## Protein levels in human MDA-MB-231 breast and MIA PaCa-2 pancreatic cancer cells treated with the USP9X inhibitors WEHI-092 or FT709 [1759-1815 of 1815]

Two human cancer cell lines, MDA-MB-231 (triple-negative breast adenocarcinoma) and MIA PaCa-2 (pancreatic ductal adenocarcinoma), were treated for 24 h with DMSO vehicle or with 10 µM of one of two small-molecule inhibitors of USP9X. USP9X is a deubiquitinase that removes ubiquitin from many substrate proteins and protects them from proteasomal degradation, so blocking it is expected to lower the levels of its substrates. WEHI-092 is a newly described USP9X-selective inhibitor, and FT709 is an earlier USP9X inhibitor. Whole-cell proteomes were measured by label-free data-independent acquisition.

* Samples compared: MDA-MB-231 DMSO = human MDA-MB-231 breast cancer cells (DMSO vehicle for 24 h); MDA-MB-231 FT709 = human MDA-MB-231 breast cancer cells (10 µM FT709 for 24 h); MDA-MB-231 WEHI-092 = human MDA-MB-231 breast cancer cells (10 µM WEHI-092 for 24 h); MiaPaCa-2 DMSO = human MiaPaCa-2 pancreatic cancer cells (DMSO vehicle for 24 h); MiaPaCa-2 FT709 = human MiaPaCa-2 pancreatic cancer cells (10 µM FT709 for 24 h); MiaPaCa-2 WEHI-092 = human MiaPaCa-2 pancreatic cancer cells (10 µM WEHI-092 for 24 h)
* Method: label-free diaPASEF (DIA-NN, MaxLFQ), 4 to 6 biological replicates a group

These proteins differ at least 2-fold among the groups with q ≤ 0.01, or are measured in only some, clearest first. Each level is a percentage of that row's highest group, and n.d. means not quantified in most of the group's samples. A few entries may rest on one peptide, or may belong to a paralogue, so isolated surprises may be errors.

CDC42EP1 (Cdc42 effector protein 1): MDA-MB-231 DMSO = 61, MDA-MB-231 FT709 = 69, MDA-MB-231 WEHI-092 = 44, MiaPaCa-2 DMSO = 100, MiaPaCa-2 FT709 = 80, MiaPaCa-2 WEHI-092 = 76; SUOX (Sulfite oxidase, mitochondrial): MDA-MB-231 DMSO = 63, MDA-MB-231 FT709 = 94, MDA-MB-231 WEHI-092 = 44, MiaPaCa-2 DMSO = 94, MiaPaCa-2 FT709 = 84, MiaPaCa-2 WEHI-092 = 100; COMMD3 (COMM domain-containing protein 3): MDA-MB-231 DMSO = 100, MDA-MB-231 FT709 = 76, MDA-MB-231 WEHI-092 = 86, MiaPaCa-2 DMSO = 64, MiaPaCa-2 FT709 = 50, MiaPaCa-2 WEHI-092 = 84; AP1S3 (AP-1 complex subunit sigma-3): MDA-MB-231 DMSO = 77, MDA-MB-231 FT709 = 100, MDA-MB-231 WEHI-092 = 92, MiaPaCa-2 DMSO = 56, MiaPaCa-2 FT709 = 60, MiaPaCa-2 WEHI-092 = 45; SCNM1 (Sodium channel modifier 1): MDA-MB-231 DMSO = 95, MDA-MB-231 FT709 = 100, MDA-MB-231 WEHI-092 = 90, MiaPaCa-2 DMSO = n.d., MiaPaCa-2 FT709 = 44, MiaPaCa-2 WEHI-092 = n.d.; NRP1 (Neuropilin-1): MDA-MB-231 DMSO = 100, MDA-MB-231 FT709 = 95, MDA-MB-231 WEHI-092 = 88, MiaPaCa-2 DMSO = n.d., MiaPaCa-2 FT709 = 55, MiaPaCa-2 WEHI-092 = n.d.; HSD17B8 ((3R)-3-hydroxyacyl-CoA dehydrogenase): MDA-MB-231 DMSO = 95, MDA-MB-231 FT709 = 100, MDA-MB-231 WEHI-092 = 79, MiaPaCa-2 DMSO = 61, MiaPaCa-2 FT709 = 46, MiaPaCa-2 WEHI-092 = n.d.; MEF2D (Myocyte-specific enhancer factor 2D): MDA-MB-231 DMSO = 89, MDA-MB-231 FT709 = 100, MDA-MB-231 WEHI-092 = 95, MiaPaCa-2 DMSO = 56, MiaPaCa-2 FT709 = 74, MiaPaCa-2 WEHI-092 = 50; MOSPD1 (Motile sperm domain-containing protein 1): MDA-MB-231 DMSO = 82, MDA-MB-231 FT709 = 86, MDA-MB-231 WEHI-092 = 100, MiaPaCa-2 DMSO = 46, MiaPaCa-2 FT709 = 56, MiaPaCa-2 WEHI-092 = 88; NFIB/NFIC/NFIA/… (Nuclear factor 1 B-type): MDA-MB-231 DMSO = 48, MDA-MB-231 FT709 = 65, MDA-MB-231 WEHI-092 = 60, MiaPaCa-2 DMSO = 100, MiaPaCa-2 FT709 = 84, MiaPaCa-2 WEHI-092 = 62; ARHGAP27 (Rho GTPase-activating protein 27): MDA-MB-231 DMSO = 79, MDA-MB-231 FT709 = 100, MDA-MB-231 WEHI-092 = 47, MiaPaCa-2 DMSO = n.d., MiaPaCa-2 FT709 = n.d., MiaPaCa-2 WEHI-092 = n.d.; MBIP (MAP3K12-binding inhibitory protein 1): MDA-MB-231 DMSO = 89, MDA-MB-231 FT709 = 100, MDA-MB-231 WEHI-092 = 99, MiaPaCa-2 DMSO = 86, MiaPaCa-2 FT709 = 90, MiaPaCa-2 WEHI-092 = 45; RIC8B (Chaperone Ric-8B): MDA-MB-231 DMSO = 100, MDA-MB-231 FT709 = 98, MDA-MB-231 WEHI-092 = 85, MiaPaCa-2 DMSO = 71, MiaPaCa-2 FT709 = 48, MiaPaCa-2 WEHI-092 = n.d.; FICD (Protein adenylyltransferase FICD): MDA-MB-231 DMSO = 70, MDA-MB-231 FT709 = n.d., MDA-MB-231 WEHI-092 = 48, MiaPaCa-2 DMSO = 72, MiaPaCa-2 FT709 = 100, MiaPaCa-2 WEHI-092 = 81; ALDH1L2 (Mitochondrial 10-formyltetrahydrofolate dehydrogenase): MDA-MB-231 DMSO = n.d., MDA-MB-231 FT709 = n.d., MDA-MB-231 WEHI-092 = n.d., MiaPaCa-2 DMSO = 100, MiaPaCa-2 FT709 = 97, MiaPaCa-2 WEHI-092 = 84; SLC9A7 (Sodium/hydrogen exchanger 7): MDA-MB-231 DMSO = 53, MDA-MB-231 FT709 = 48, MDA-MB-231 WEHI-092 = 55, MiaPaCa-2 DMSO = 74, MiaPaCa-2 FT709 = 92, MiaPaCa-2 WEHI-092 = 100; PPP1R3D (Protein phosphatase 1 regulatory subunit 3D): MDA-MB-231 DMSO = 96, MDA-MB-231 FT709 = 94, MDA-MB-231 WEHI-092 = 100, MiaPaCa-2 DMSO = 49, MiaPaCa-2 FT709 = n.d., MiaPaCa-2 WEHI-092 = n.d..
SLC16A1 (Monocarboxylate transporter 1): MDA-MB-231 DMSO = n.d., MDA-MB-231 FT709 = n.d., MDA-MB-231 WEHI-092 = n.d., MiaPaCa-2 DMSO = 81, MiaPaCa-2 FT709 = 91, MiaPaCa-2 WEHI-092 = 100; PHYHD1 (Phytanoyl-CoA dioxygenase domain-containing protein 1): MDA-MB-231 DMSO = 100, MDA-MB-231 FT709 = 96, MDA-MB-231 WEHI-092 = 82, MiaPaCa-2 DMSO = n.d., MiaPaCa-2 FT709 = n.d., MiaPaCa-2 WEHI-092 = n.d.; IGFBP7 (Insulin-like growth factor-binding protein 7): MDA-MB-231 DMSO = 100, MDA-MB-231 FT709 = 92, MDA-MB-231 WEHI-092 = 90, MiaPaCa-2 DMSO = n.d., MiaPaCa-2 FT709 = n.d., MiaPaCa-2 WEHI-092 = n.d.; MMP14 (Matrix metalloproteinase-14): MDA-MB-231 DMSO = 94, MDA-MB-231 FT709 = 100, MDA-MB-231 WEHI-092 = 76, MiaPaCa-2 DMSO = n.d., MiaPaCa-2 FT709 = n.d., MiaPaCa-2 WEHI-092 = n.d.; LRRC20 (Leucine-rich repeat-containing protein 20): MDA-MB-231 DMSO = 100, MDA-MB-231 FT709 = 91, MDA-MB-231 WEHI-092 = 71, MiaPaCa-2 DMSO = n.d., MiaPaCa-2 FT709 = n.d., MiaPaCa-2 WEHI-092 = n.d.; VPS13A (Intermembrane lipid transfer protein VPS13A): MDA-MB-231 DMSO = 87, MDA-MB-231 FT709 = 95, MDA-MB-231 WEHI-092 = 100, MiaPaCa-2 DMSO = 66, MiaPaCa-2 FT709 = n.d., MiaPaCa-2 WEHI-092 = 92; F3 (Tissue factor): MDA-MB-231 DMSO = 91, MDA-MB-231 FT709 = 93, MDA-MB-231 WEHI-092 = 100, MiaPaCa-2 DMSO = n.d., MiaPaCa-2 FT709 = n.d., MiaPaCa-2 WEHI-092 = n.d.; PCLAF (PCNA-associated factor): MDA-MB-231 DMSO = 100, MDA-MB-231 FT709 = 83, MDA-MB-231 WEHI-092 = 69, MiaPaCa-2 DMSO = n.d., MiaPaCa-2 FT709 = n.d., MiaPaCa-2 WEHI-092 = n.d.; TIMP3 (Metalloproteinase inhibitor 3): MDA-MB-231 DMSO = 100, MDA-MB-231 FT709 = 97, MDA-MB-231 WEHI-092 = 88, MiaPaCa-2 DMSO = n.d., MiaPaCa-2 FT709 = n.d., MiaPaCa-2 WEHI-092 = n.d.; MGMT (Methylated-DNA--protein-cysteine methyltransferase): MDA-MB-231 DMSO = n.d., MDA-MB-231 FT709 = n.d., MDA-MB-231 WEHI-092 = n.d., MiaPaCa-2 DMSO = 100, MiaPaCa-2 FT709 = 86, MiaPaCa-2 WEHI-092 = 77; KATNAL2 (Katanin p60 ATPase-containing subunit A-like 2): MDA-MB-231 DMSO = n.d., MDA-MB-231 FT709 = 100, MDA-MB-231 WEHI-092 = n.d., MiaPaCa-2 DMSO = n.d., MiaPaCa-2 FT709 = 81, MiaPaCa-2 WEHI-092 = 82; CST1 (Cystatin-SN): MDA-MB-231 DMSO = 87, MDA-MB-231 FT709 = 85, MDA-MB-231 WEHI-092 = 100, MiaPaCa-2 DMSO = n.d., MiaPaCa-2 FT709 = n.d., MiaPaCa-2 WEHI-092 = n.d.; CSRP2 (Cysteine and glycine-rich protein 2): MDA-MB-231 DMSO = 100, MDA-MB-231 FT709 = 88, MDA-MB-231 WEHI-092 = 78, MiaPaCa-2 DMSO = n.d., MiaPaCa-2 FT709 = n.d., MiaPaCa-2 WEHI-092 = n.d.; EVI2B (Protein EVI2B): MDA-MB-231 DMSO = 100, MDA-MB-231 FT709 = 91, MDA-MB-231 WEHI-092 = 73, MiaPaCa-2 DMSO = n.d., MiaPaCa-2 FT709 = n.d., MiaPaCa-2 WEHI-092 = n.d.; KCTD12 (BTB/POZ domain-containing protein KCTD12): MDA-MB-231 DMSO = 97, MDA-MB-231 FT709 = 100, MDA-MB-231 WEHI-092 = 90, MiaPaCa-2 DMSO = n.d., MiaPaCa-2 FT709 = n.d., MiaPaCa-2 WEHI-092 = n.d.; CKLF (Chemokine-like factor): MDA-MB-231 DMSO = 88, MDA-MB-231 FT709 = 100, MDA-MB-231 WEHI-092 = 86, MiaPaCa-2 DMSO = n.d., MiaPaCa-2 FT709 = n.d., MiaPaCa-2 WEHI-092 = n.d.; LAPTM5 (Lysosomal-associated transmembrane protein 5): MDA-MB-231 DMSO = 91, MDA-MB-231 FT709 = 100, MDA-MB-231 WEHI-092 = 80, MiaPaCa-2 DMSO = 67, MiaPaCa-2 FT709 = n.d., MiaPaCa-2 WEHI-092 = n.d..
BST2 (Bone marrow stromal antigen 2): MDA-MB-231 DMSO = 77, MDA-MB-231 FT709 = 75, MDA-MB-231 WEHI-092 = 100, MiaPaCa-2 DMSO = n.d., MiaPaCa-2 FT709 = n.d., MiaPaCa-2 WEHI-092 = n.d.; BASP1 (Brain acid soluble protein 1): MDA-MB-231 DMSO = 71, MDA-MB-231 FT709 = 98, MDA-MB-231 WEHI-092 = 100, MiaPaCa-2 DMSO = n.d., MiaPaCa-2 FT709 = n.d., MiaPaCa-2 WEHI-092 = n.d.; MFSD1 (Lysosomal dipeptide transporter MFSD1): MDA-MB-231 DMSO = 79, MDA-MB-231 FT709 = 74, MDA-MB-231 WEHI-092 = 100, MiaPaCa-2 DMSO = n.d., MiaPaCa-2 FT709 = n.d., MiaPaCa-2 WEHI-092 = n.d.; ESAM (Endothelial cell-selective adhesion molecule): MDA-MB-231 DMSO = 100, MDA-MB-231 FT709 = 97, MDA-MB-231 WEHI-092 = 93, MiaPaCa-2 DMSO = n.d., MiaPaCa-2 FT709 = n.d., MiaPaCa-2 WEHI-092 = n.d.; CST4/CST1 (Cystatin-S): MDA-MB-231 DMSO = 84, MDA-MB-231 FT709 = 71, MDA-MB-231 WEHI-092 = 100, MiaPaCa-2 DMSO = n.d., MiaPaCa-2 FT709 = n.d., MiaPaCa-2 WEHI-092 = n.d.; GALM (Galactose mutarotase): MDA-MB-231 DMSO = 96, MDA-MB-231 FT709 = 88, MDA-MB-231 WEHI-092 = 100, MiaPaCa-2 DMSO = n.d., MiaPaCa-2 FT709 = n.d., MiaPaCa-2 WEHI-092 = n.d.; TUBA4B (Tubulin-like protein alpha-4B): MDA-MB-231 DMSO = 100, MDA-MB-231 FT709 = 97, MDA-MB-231 WEHI-092 = 93, MiaPaCa-2 DMSO = 83, MiaPaCa-2 FT709 = n.d., MiaPaCa-2 WEHI-092 = n.d.; GSDMD (Gasdermin-D): MDA-MB-231 DMSO = 100, MDA-MB-231 FT709 = 89, MDA-MB-231 WEHI-092 = 82, MiaPaCa-2 DMSO = n.d., MiaPaCa-2 FT709 = n.d., MiaPaCa-2 WEHI-092 = n.d.; SLC43A3 (Equilibrative nucleobase transporter 1): MDA-MB-231 DMSO = 89, MDA-MB-231 FT709 = 100, MDA-MB-231 WEHI-092 = 80, MiaPaCa-2 DMSO = n.d., MiaPaCa-2 FT709 = n.d., MiaPaCa-2 WEHI-092 = n.d.; ALDH2 (Aldehyde dehydrogenase, mitochondrial): MDA-MB-231 DMSO = 99, MDA-MB-231 FT709 = 100, MDA-MB-231 WEHI-092 = 96, MiaPaCa-2 DMSO = n.d., MiaPaCa-2 FT709 = n.d., MiaPaCa-2 WEHI-092 = n.d.; TP63 (Tumor protein 63): MDA-MB-231 DMSO = n.d., MDA-MB-231 FT709 = n.d., MDA-MB-231 WEHI-092 = n.d., MiaPaCa-2 DMSO = 98, MiaPaCa-2 FT709 = 100, MiaPaCa-2 WEHI-092 = 97; NDRG2 (Protein NDRG2): MDA-MB-231 DMSO = n.d., MDA-MB-231 FT709 = n.d., MDA-MB-231 WEHI-092 = n.d., MiaPaCa-2 DMSO = 71, MiaPaCa-2 FT709 = 100, MiaPaCa-2 WEHI-092 = 99; FGF2 (Fibroblast growth factor 2): MDA-MB-231 DMSO = n.d., MDA-MB-231 FT709 = n.d., MDA-MB-231 WEHI-092 = n.d., MiaPaCa-2 DMSO = 88, MiaPaCa-2 FT709 = 97, MiaPaCa-2 WEHI-092 = 100; PLEKHA6 (Pleckstrin homology domain-containing family A member 6): MDA-MB-231 DMSO = 100, MDA-MB-231 FT709 = 86, MDA-MB-231 WEHI-092 = 80, MiaPaCa-2 DMSO = n.d., MiaPaCa-2 FT709 = n.d., MiaPaCa-2 WEHI-092 = n.d.; LIMCH1 (LIM and calponin homology domains-containing protein 1): MDA-MB-231 DMSO = 89, MDA-MB-231 FT709 = 100, MDA-MB-231 WEHI-092 = 94, MiaPaCa-2 DMSO = n.d., MiaPaCa-2 FT709 = n.d., MiaPaCa-2 WEHI-092 = n.d.; CCN2 (CCN family member 2): MDA-MB-231 DMSO = 94, MDA-MB-231 FT709 = 87, MDA-MB-231 WEHI-092 = 100, MiaPaCa-2 DMSO = n.d., MiaPaCa-2 FT709 = n.d., MiaPaCa-2 WEHI-092 = n.d.; SPANXB1 (Sperm protein associated with the nucleus on the X chromosome B1): MDA-MB-231 DMSO = 87, MDA-MB-231 FT709 = 100, MDA-MB-231 WEHI-092 = 94, MiaPaCa-2 DMSO = n.d., MiaPaCa-2 FT709 = n.d., MiaPaCa-2 WEHI-092 = n.d..
APBB1IP (Amyloid beta A4 precursor protein-binding family B member 1-interacting protein): MDA-MB-231 DMSO = 100, MDA-MB-231 FT709 = 88, MDA-MB-231 WEHI-092 = 96, MiaPaCa-2 DMSO = n.d., MiaPaCa-2 FT709 = n.d., MiaPaCa-2 WEHI-092 = n.d.; SPART (Spartin): MDA-MB-231 DMSO = 100, MDA-MB-231 FT709 = 90, MDA-MB-231 WEHI-092 = 86, MiaPaCa-2 DMSO = n.d., MiaPaCa-2 FT709 = n.d., MiaPaCa-2 WEHI-092 = n.d.; SPANXD/SPANXC (Sperm protein associated with the nucleus on the X chromosome D): MDA-MB-231 DMSO = 94, MDA-MB-231 FT709 = 100, MDA-MB-231 WEHI-092 = 94, MiaPaCa-2 DMSO = n.d., MiaPaCa-2 FT709 = n.d., MiaPaCa-2 WEHI-092 = n.d.; QNG1 (Queuosine 5'-phosphate N-glycosylase/hydrolase): MDA-MB-231 DMSO = 94, MDA-MB-231 FT709 = 100, MDA-MB-231 WEHI-092 = 100, MiaPaCa-2 DMSO = n.d., MiaPaCa-2 FT709 = n.d., MiaPaCa-2 WEHI-092 = n.d.; PON2 (Serum paraoxonase/arylesterase 2): MDA-MB-231 DMSO = n.d., MDA-MB-231 FT709 = n.d., MDA-MB-231 WEHI-092 = n.d., MiaPaCa-2 DMSO = 100, MiaPaCa-2 FT709 = 100, MiaPaCa-2 WEHI-092 = 97; STXBP2 (Syntaxin-binding protein 2): MDA-MB-231 DMSO = 100, MDA-MB-231 FT709 = 96, MDA-MB-231 WEHI-092 = 100, MiaPaCa-2 DMSO = n.d., MiaPaCa-2 FT709 = n.d., MiaPaCa-2 WEHI-092 = n.d..